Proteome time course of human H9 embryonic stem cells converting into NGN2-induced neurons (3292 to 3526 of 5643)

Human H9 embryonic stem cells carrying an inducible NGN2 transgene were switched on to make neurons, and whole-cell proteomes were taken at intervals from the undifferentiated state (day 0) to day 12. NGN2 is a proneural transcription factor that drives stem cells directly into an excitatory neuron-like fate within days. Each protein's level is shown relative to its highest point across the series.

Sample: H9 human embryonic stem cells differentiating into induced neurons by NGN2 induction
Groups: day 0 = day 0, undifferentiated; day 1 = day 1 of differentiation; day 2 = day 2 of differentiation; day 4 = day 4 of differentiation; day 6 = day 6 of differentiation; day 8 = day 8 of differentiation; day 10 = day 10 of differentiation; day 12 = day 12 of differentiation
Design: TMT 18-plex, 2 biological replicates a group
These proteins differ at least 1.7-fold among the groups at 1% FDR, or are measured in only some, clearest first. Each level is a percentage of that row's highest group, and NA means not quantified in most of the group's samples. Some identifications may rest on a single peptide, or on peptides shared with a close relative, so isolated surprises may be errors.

gene_name	description	day 0	day 1	day 2	day 4	day 6	day 8	day 10	day 12
MAP2K5	Dual specificity mitogen-activated protein kinase kinase 5	39	52	63	73	76	96	96	100
MTHFSD	Methenyltetrahydrofolate synthase domain-containing protein	43	47	65	91	92	100	93	99
NLGN1	Neuroligin-1	36	44	63	78	100	68	71	82
MT-ND2	NADH-ubiquinone oxidoreductase chain 2	34	44	49	65	75	53	55	100
REEP3	Receptor expression-enhancing protein 3	45	51	57	62	86	94	95	100
ERLIN1	Erlin-1	45	84	100	91	84	72	62	54
TUSC3	Dolichyl-diphosphooligosaccharide--protein glycosyltransferase subunit TUSC3	49	42	57	58	66	82	95	100
RPL36A	Large ribosomal subunit protein eL42	100	85	62	54	52	45	45	44
ATP2B4	Plasma membrane calcium-transporting ATPase 4	43	52	82	100	86	70	63	57
SLC35A2	UDP-galactose translocator	100	97	82	56	45	45	47	45
ORC4	Origin recognition complex subunit 4	100	90	76	61	51	54	52	46
FAH	Fumarylacetoacetase	62	49	46	61	67	90	100	93
DDX31	ATP-dependent DNA helicase DDX31	100	68	59	70	61	49	42	49
ZDHHC3	Palmitoyltransferase ZDHHC3	34	81	89	90	92	47	34	100
DRAP1	Dr1-associated corepressor	40	54	68	87	83	90	94	100
NCAPD2	Condensin complex subunit 1	100	92	100	65	63	53	55	43
FHOD3	FH1/FH2 domain-containing protein 3	43	58	100	63	85	98	68	54
MT-ND1	NADH-ubiquinone oxidoreductase chain 1	18	44	68	81	97	38	44	100
DBNL	Drebrin-like protein	45	55	64	79	84	87	90	100
MICALL1	MICAL-like protein 1	44	71	100	90	77	67	63	87
PRR12	Proline-rich protein 12	75	100	69	69	90	40	30	83
POGLUT1	Protein O-glucosyltransferase 1	46	55	65	70	83	99	100	99
CYP51A1	Lanosterol 14-alpha demethylase	41	100	79	41	48	76	68	68
DYNLRB1	Dynein light chain roadblock-type 1	55	44	49	53	63	75	89	100
CCDC152	Coiled-coil domain-containing protein 152	100	86	92	73	81	50	45	44
PPFIBP1	Liprin-beta-1	100	100	97	87	63	55	48	50
TSC22D2	TSC22 domain family protein 2	31	50	54	66	91	86	100	98
ADCK1	AarF domain-containing protein kinase 1	36	40	56	64	78	100	100	84
COMMD7	COMM domain-containing protein 7	47	47	64	80	91	91	100	100
TMEM63B	Isoform of Q5T3F8, CSC1-like protein 2	51	40	46	46	55	60	84	100
ZFPM1	Zinc finger protein ZFPM1	25	41	60	94	100	38	30	88
HSPD1	60 kDa heat shock protein, mitochondrial	100	77	65	56	52	53	51	45
PSMG3	Proteasome assembly chaperone 3	100	69	60	56	45	44	45	39
G6PD	Glucose-6-phosphate 1-dehydrogenase	58	50	48	44	52	79	100	94
CDR2L	Cerebellar degeneration-related protein 2-like	100	59	51	45	59	64	73	86
LCORL	Ligand-dependent nuclear receptor corepressor-like protein	34	43	36	48	62	80	90	100
TMEM97	Sigma intracellular receptor 2	36	71	100	75	90	58	59	86
ZNF687	Zinc finger protein 687	100	71	55	41	39	39	37	40
ATP7B	Copper-transporting ATPase 2	55	77	100	74	56	55	46	37
POLR1C	DNA-directed RNA polymerases I and III subunit RPAC1	100	55	47	53	49	55	50	42
PREX2	Phosphatidylinositol 3,4,5-trisphosphate-dependent Rac exchanger 2 protein	100	46	39	64	72	72	48	36
KIAA0586	Protein TALPID3	100	63	54	43	47	43	43	42
PSAP	Prosaposin	32	66	88	100	79	59	66	92
ARHGEF7	Isoform of Q14155, Rho guanine nucleotide exchange factor 7	45	52	62	71	81	79	83	100
PTGES2	Prostaglandin E synthase 2	100	77	67	61	52	46	46	44
XRN2	5'-3' exoribonuclease 2	100	61	56	51	46	47	49	36
PRKACA	cAMP-dependent protein kinase catalytic subunit alpha	44	54	55	65	73	82	87	100
AIF1L	Allograft inflammatory factor 1-like	42	100	96	78	65	56	47	44
SMNDC1	Survival of motor neuron-related-splicing factor 30	100	61	65	73	73	44	51	57
PRKAR2B	cAMP-dependent protein kinase type II-beta regulatory subunit	33	54	57	70	86	45	37	100
CTNND2	Catenin delta-2	34	58	61	67	77	100	91	89
SLC4A2	Anion exchange protein 2	91	100	82	43	68	76	82	76
GGPS1	Geranylgeranyl pyrophosphate synthase	44	40	47	49	54	83	100	99
RCOR3	REST corepressor 3	51	45	51	78	99	88	93	100
UBE2I	SUMO-conjugating enzyme UBC9	60	20	17	17	18	42	100	25
RNFT1	E3 ubiquitin-protein ligase RNFT1	29	67	77	84	91	61	83	100
INPP5J	Phosphatidylinositol 4,5-bisphosphate 5-phosphatase A	46	80	100	38	30	31	35	36
EEIG2	EEIG family member 2	34	42	44	42	70	100	98	75
CMTR2	Cap-specific mRNA (nucleoside-2'-O-)-methyltransferase 2	46	56	63	82	95	95	100	97
MAZ	Myc-associated zinc finger protein	100	45	35	36	36	50	44	44
SBK1	Serine/threonine-protein kinase SBK1	100	29	24	40	61	56	62	73
MAGED4	Melanoma-associated antigen D4	100	65	49	41	49	61	66	80
NEK9	Serine/threonine-protein kinase Nek9	40	52	77	100	91	83	72	63
RPA3	Replication protein A 14 kDa subunit	42	59	61	83	100	73	72	81
TGS1	Trimethylguanosine synthase	84	100	77	64	53	44	44	44
NEK1	Serine/threonine-protein kinase Nek1	47	52	62	68	80	94	100	92
ACOX3	Peroxisomal acyl-coenzyme A oxidase 3	40	76	100	73	73	74	74	66
NYNRIN	Protein NYNRIN	45	64	88	100	76	71	63	53
COX6C	Cytochrome c oxidase subunit 6C	53	52	47	61	72	90	94	100
FGFR1	Fibroblast growth factor receptor 1	100	54	44	42	62	61	62	52
GATD1	Glutamine amidotransferase-like class 1 domain-containing protein 1	48	42	54	70	76	85	98	100
AKAP1	A-kinase anchor protein 1, mitochondrial	100	65	46	45	47	51	58	61
EXT2	Exostosin-2	65	100	94	63	54	57	53	46
ACSL4	Long-chain-fatty-acid--CoA ligase 4	96	100	91	45	55	56	74	82
RPL35A	Large ribosomal subunit protein eL33	100	82	69	53	48	45	43	41
MALSU1	Mitochondrial assembly of ribosomal large subunit protein 1	94	100	78	75	69	65	56	40
IL17RA	Interleukin-17 receptor A	45	100	77	60	49	33	30	35
NLRX1	NLR family member X1	68	82	88	100	78	68	53	42
DYNLL1	Dynein light chain 1, cytoplasmic	24	54	67	60	53	77	100	98
XPNPEP3	Xaa-Pro aminopeptidase 3	46	61	66	88	100	57	34	76
CUTA	Protein CutA	37	58	61	57	70	70	76	100
RMDN1	Regulator of microtubule dynamics protein 1	46	56	67	92	87	94	100	91
VAV2	Guanine nucleotide exchange factor VAV2	50	47	57	84	100	92	89	85
MPI	Mannose-6-phosphate isomerase	47	71	86	100	96	52	45	58
NOL7	U3 small nucleolar RNA-associated protein NOL7	100	87	64	45	39	33	34	33
HSDL2	Hydroxysteroid dehydrogenase-like protein 2	57	36	42	57	55	90	100	61
SH3BP4	SH3 domain-binding protein 4	78	75	67	45	61	74	90	100
MAPKAPK2	MAP kinase-activated protein kinase 2	45	79	100	94	87	86	83	73
NPC2	NPC intracellular cholesterol transporter 2	34	64	65	100	95	61	56	79
CEP131	Centrosomal protein of 131 kDa	100	71	70	57	61	47	49	46
HNRNPF	Heterogeneous nuclear ribonucleoprotein F	100	75	62	53	51	55	48	45
MMACHC	Cyanocobalamin reductase / alkylcobalamin dealkylase	100	91	69	70	60	58	41	40
PLOD2	Procollagen-lysine,2-oxoglutarate 5-dioxygenase 2	37	87	88	83	75	100	83	60
SLC3A2	Amino acid transporter heavy chain SLC3A2	100	49	40	25	23	32	36	35
HACE1	E3 ubiquitin-protein ligase HACE1	42	53	60	74	84	95	100	94
DTX3	Probable E3 ubiquitin-protein ligase DTX3	35	40	40	41	45	62	84	100
CLCN3	H(+)/Cl(-) exchange transporter 3	46	60	69	100	91	89	93	85
ARMCX3	Armadillo repeat-containing X-linked protein 3	42	53	46	65	67	82	87	100
DNAJC5	DnaJ homolog subfamily C member 5	42	38	51	64	63	94	100	97
CCNH	Cyclin-H	100	67	53	60	59	44	44	46
TOR1AIP2	Torsin-1A-interacting protein 2	57	79	100	58	43	45	42	41
YBX3	Y-box-binding protein 3	100	98	75	64	49	45	46	42
KPTN	KICSTOR complex protein kaptin	54	44	50	69	77	100	93	80
CYB5D2	Neuferricin	29	62	91	62	86	92	100	94
PRDX1	Peroxiredoxin-1	45	63	90	80	77	84	94	100
GAR1	H/ACA ribonucleoprotein complex subunit 1	100	49	42	54	52	34	35	54
DNAJB12	DnaJ homolog subfamily B member 12	100	77	67	44	45	52	50	48
MPLKIP	M-phase-specific PLK1-interacting protein	38	58	73	84	100	51	53	87
KIAA0930	Uncharacterized protein KIAA0930	53	42	47	52	55	83	99	100
ARHGAP26	Rho GTPase-activating protein 26	63	38	95	100	81	50	62	81
TULP4	Tubby-related protein 4	30	31	40	50	62	76	87	100
LANCL2	LanC-like protein 2	42	76	71	85	94	46	37	100
EIF3G	Eukaryotic translation initiation factor 3 subunit G	100	76	66	60	52	40	44	49
RARS1	Arginine--tRNA ligase, cytoplasmic	100	74	70	66	55	45	51	51
DERPC	Decreased expression in renal and prostate cancer protein	100	36	42	82	83	75	80	82
PPTC7	Protein phosphatase PTC7 homolog	46	50	46	57	64	92	97	100
GLE1	mRNA export factor GLE1	100	76	61	50	53	37	31	38
MYH9	Myosin-9	100	94	76	70	65	43	43	53
DLGAP4	Disks large-associated protein 4	45	41	37	52	73	81	100	99
FABP3	Fatty acid-binding protein, heart	43	42	100	94	61	62	76	74
RALGAPA1	Ral GTPase-activating protein subunit alpha-1	45	45	49	69	76	72	86	100
SLC35B4	Nucleotide sugar transporter SLC35B4	32	48	57	58	67	77	95	100
NOC3L	Nucleolar complex protein 3 homolog	100	67	56	63	53	40	37	43
OSBPL6	Oxysterol-binding protein-related protein 6	42	64	100	91	85	77	69	68
DPH6	Diphthine--ammonia ligase	84	80	94	100	67	50	50	39
AHDC1	Transcription factor Gibbin	44	58	80	100	83	68	77	89
NAA25	N-alpha-acetyltransferase 25, NatB auxiliary subunit	100	74	65	60	54	52	48	46
ENPP5	Ectonucleotide pyrophosphatase/phosphodiesterase family member 5	80	100	62	49	43	38	36	28
FBXO9	F-box only protein 9	75	100	88	44	63	78	83	80
AOX1	Aldehyde oxidase	86	89	58	40	32	78	63	100
PGM1	Phosphoglucomutase-1	46	56	83	90	82	99	100	96
ALDOC	Fructose-bisphosphate aldolase C	100	90	84	60	44	56	64	62
BLOC1S3	Biogenesis of lysosome-related organelles complex 1 subunit 3	38	51	56	77	82	96	96	100
SYNGR1	Synaptogyrin-1	100	67	55	43	40	46	55	66
GOLGA3	Golgin subfamily A member 3	48	51	54	67	70	86	97	100
NAA15	N-alpha-acetyltransferase 15, NatA auxiliary subunit	100	79	69	63	52	50	50	46
TLE4	Transducin-like enhancer protein 4	35	40	36	58	74	59	63	100
FADD	FAS-associated death domain protein	100	71	56	46	46	47	42	40
DCTN4	Dynactin subunit 4	46	53	66	73	83	90	96	100
UBA1	Ubiquitin-like modifier-activating enzyme 1	43	47	62	71	79	77	86	100
STON1	Stonin-1	64	72	94	100	91	80	63	46
ARHGAP12	Rho GTPase-activating protein 12	100	67	50	46	47	50	56	53
TLK1	Serine/threonine-protein kinase tousled-like 1	100	58	49	39	30	61	56	28
TTC33	Tetratricopeptide repeat protein 33	46	50	60	88	85	92	100	93
IMPA1	Inositol monophosphatase 1	47	49	60	68	71	81	100	95
CWF19L2	CWF19-like protein 2	100	61	59	79	63	42	44	57
TLNRD1	Talin rod domain-containing protein 1	36	41	44	55	60	81	91	100
MTG2	Mitochondrial ribosome-associated GTPase 2	91	100	87	88	73	53	46	44
CYFIP2	Cytoplasmic FMR1-interacting protein 2	48	47	50	74	76	80	85	100
FBXO22	F-box only protein 22	35	48	71	100	73	51	49	49
PIP4K2B	Phosphatidylinositol 5-phosphate 4-kinase type-2 beta	41	36	38	51	64	64	77	100
MON1B	Vacuolar fusion protein MON1 homolog B	44	53	56	60	68	78	81	100
VPS35L	VPS35 endosomal protein-sorting factor-like	47	54	68	79	85	100	91	93
FAM174A	Membrane protein FAM174A	32	59	67	65	70	90	100	83
GGA2	ADP-ribosylation factor-binding protein GGA2	72	89	100	87	82	62	52	44
YIF1A	Protein YIF1A	44	70	79	76	74	100	97	91
ISYNA1	Inositol-3-phosphate synthase 1	100	83	69	63	65	55	46	40
GSK3A	Glycogen synthase kinase-3 alpha	41	55	59	60	70	77	90	100
RALGAPB	Ral GTPase-activating protein subunit beta	41	50	59	77	91	56	66	100
CDC42BPA	Serine/threonine-protein kinase MRCK alpha	65	45	57	74	73	72	89	100
U2SURP	U2 snRNP-associated SURP motif-containing protein	100	49	37	44	47	35	38	46
SRSF11	Serine/arginine-rich splicing factor 11	100	48	45	63	74	34	33	47
MAP7D3	MAP7 domain-containing protein 3	98	100	96	79	63	51	46	44
KDM2A	Lysine-specific demethylase 2A	100	83	54	46	41	66	58	56
MCRIP1	Mapk-regulated corepressor-interacting protein 1	24	65	81	85	100	31	32	82
RBSN	Rabenosyn-5	44	62	69	75	74	88	96	100
TAS2R42	Taste receptor type 2 member 42	100	91	77	64	59	44	40	46
MEX3C	RNA-binding E3 ubiquitin-protein ligase MEX3C	37	69	57	72	100	77	58	94
NME2P1	Putative nucleoside diphosphate kinase	100	93	72	59	50	48	34	31
DSCC1	Sister chromatid cohesion protein DCC1	100	98	90	76	67	59	53	48
NUP98	Nuclear pore complex protein Nup98-Nup96	100	69	60	50	53	44	39	42
TSC1	Hamartin	48	48	61	71	80	95	98	100
RPL34	Large ribosomal subunit protein eL34	100	80	69	52	44	44	44	42
SLC26A2	Sulfate transporter	44	63	82	100	94	76	80	81
FANCB	Fanconi anemia group B protein	44	97	100	93	91	66	53	58
NDUFS4	NADH dehydrogenase [ubiquinone] iron-sulfur protein 4, mitochondrial	49	39	42	55	62	76	93	100
ZNF616	Zinc finger protein 616	100	88	41	43	55	52	53	59
BCAT2	Branched-chain-amino-acid aminotransferase, mitochondrial	47	50	66	90	89	99	100	89
CPEB4	Cytoplasmic polyadenylation element-binding protein 4	23	30	32	41	48	70	88	100
MTF2	Metal-response element-binding transcription factor 2	45	100	84	76	81	47	34	62
DDX41	Probable ATP-dependent RNA helicase DDX41	100	52	47	53	53	39	43	53
BCOR	BCL-6 corepressor	100	44	38	42	41	40	44	59
DHTKD1	2-oxoadipate dehydrogenase complex component E1	46	59	83	100	94	87	81	76
FBXO2	F-box only protein 2	100	93	68	47	58	66	54	51
HTD2	Hydroxyacyl-thioester dehydratase type 2, mitochondrial	46	39	47	69	87	87	100	92
SLIT2	Slit homolog 2 protein	56	31	48	61	100	38	85	70
RAD21	Double-strand-break repair protein rad21 homolog	61	82	85	98	100	40	37	79
ALG1	Chitobiosyldiphosphodolichol beta-mannosyltransferase	100	71	62	50	44	48	49	46
IPPK	Inositol-pentakisphosphate 2-kinase	96	100	64	42	44	39	43	39
PFKM	ATP-dependent 6-phosphofructokinase, muscle type	48	48	57	68	77	90	93	100
SMN1	Survival motor neuron protein	68	100	83	65	54	35	39	45
PHF21A	PHD finger protein 21A	46	59	75	78	84	83	90	100
COX6B1	Cytochrome c oxidase subunit 6B1	38	44	50	56	56	78	88	100
GPI	Glucose-6-phosphate isomerase	100	81	62	49	43	53	56	55
AGGF1	Angiogenic factor with G patch and FHA domains 1	82	32	32	34	26	94	100	38
IFT27	Intraflagellar transport protein 27 homolog	44	54	62	71	68	92	95	100
XIAP	E3 ubiquitin-protein ligase XIAP	100	80	53	51	48	49	51	48
KHDRBS3	KH domain-containing, RNA-binding, signal transduction-associated protein 3	54	43	39	44	42	62	72	100
SDC2	Syndecan-2	25	55	58	94	100	41	24	44
ELAC2	Zinc phosphodiesterase ELAC protein 2	100	75	62	52	45	51	52	47
ARRB2	Beta-arrestin-2	45	60	85	85	94	87	79	100
NOL12	Nucleolar protein 12	100	74	61	61	58	47	46	46
TMED3	Transmembrane emp24 domain-containing protein 3	84	100	86	69	56	46	49	49
ATF7IP	Activating transcription factor 7-interacting protein 1	100	87	58	52	60	46	44	51
DGKH	Diacylglycerol kinase eta	43	42	56	59	64	76	87	100
TFAM	Transcription factor A, mitochondrial	100	91	69	57	45	77	66	64
PRIM2	DNA primase large subunit	100	83	89	71	75	58	53	46
SNX16	Sorting nexin-16	45	96	100	54	31	32	43	46
MNAT1	CDK-activating kinase assembly factor MAT1	100	69	52	59	55	47	45	45
NEIL2	Endonuclease 8-like 2	47	47	67	85	80	81	94	100
GGA1	ADP-ribosylation factor-binding protein GGA1	51	49	58	64	71	94	100	99
NDUFB3	NADH dehydrogenase [ubiquinone] 1 beta subcomplex subunit 3	31	44	45	59	73	53	51	100
SMC4	Structural maintenance of chromosomes protein 4	79	90	100	76	72	54	55	47
PPAT	Amidophosphoribosyltransferase	66	100	91	64	51	57	41	54
SPATC1L	Speriolin-like protein	56	72	100	55	67	40	38	42
ATP11B	Phospholipid-transporting ATPase IF	46	75	94	100	86	73	73	69
ASTN2	Astrotactin-2	46	67	100	40	45	43	41	33
COX4I1	Cytochrome c oxidase subunit 4 isoform 1, mitochondrial	51	50	44	47	55	91	100	84
DDX20	Probable ATP-dependent RNA helicase DDX20	100	83	77	62	54	48	48	48
HSPH1	Heat shock protein 105 kDa	94	100	87	57	49	55	54	52
NDUFA9	NADH dehydrogenase [ubiquinone] 1 alpha subcomplex subunit 9, mitochondrial	48	53	52	58	66	78	94	100
STK35	Serine/threonine-protein kinase 35	100	87	82	58	50	48	45	42
UBE3D	E3 ubiquitin-protein ligase E3D	100	77	63	51	51	54	42	39
TUBD1	Tubulin delta chain	100	67	70	58	54	44	41	42
PREP	Prolyl endopeptidase	46	72	100	81	72	82	93	94
ANTXR1	Anthrax toxin receptor 1	48	52	67	78	100	67	55	34
MAP2K4	Dual specificity mitogen-activated protein kinase kinase 4	41	58	73	80	73	97	100	98
PAICS	Bifunctional phosphoribosylaminoimidazole carboxylase/phosphoribosylaminoimidazole succinocarboxamide synthetase	100	85	78	61	56	50	49	45
CGNL1	Cingulin-like protein 1	100	55	68	46	46	37	37	39
RAB29	Ras-related protein Rab-7L1	35	56	68	100	92	58	50	55
SUCLG1	Succinate--CoA ligase [ADP/GDP-forming] subunit alpha, mitochondrial	44	59	73	82	76	99	100	93
ANP32A	Acidic leucine-rich nuclear phosphoprotein 32 family member A	41	55	60	77	83	77	67	100
MFAP3	Microfibril-associated glycoprotein 3	48	80	100	43	37	31	40	38
TFDP1	Transcription factor Dp-1	100	70	52	42	44	56	46	43
RPUSD1	RNA pseudouridylate synthase domain-containing protein 1	46	100	86	75	84	44	31	73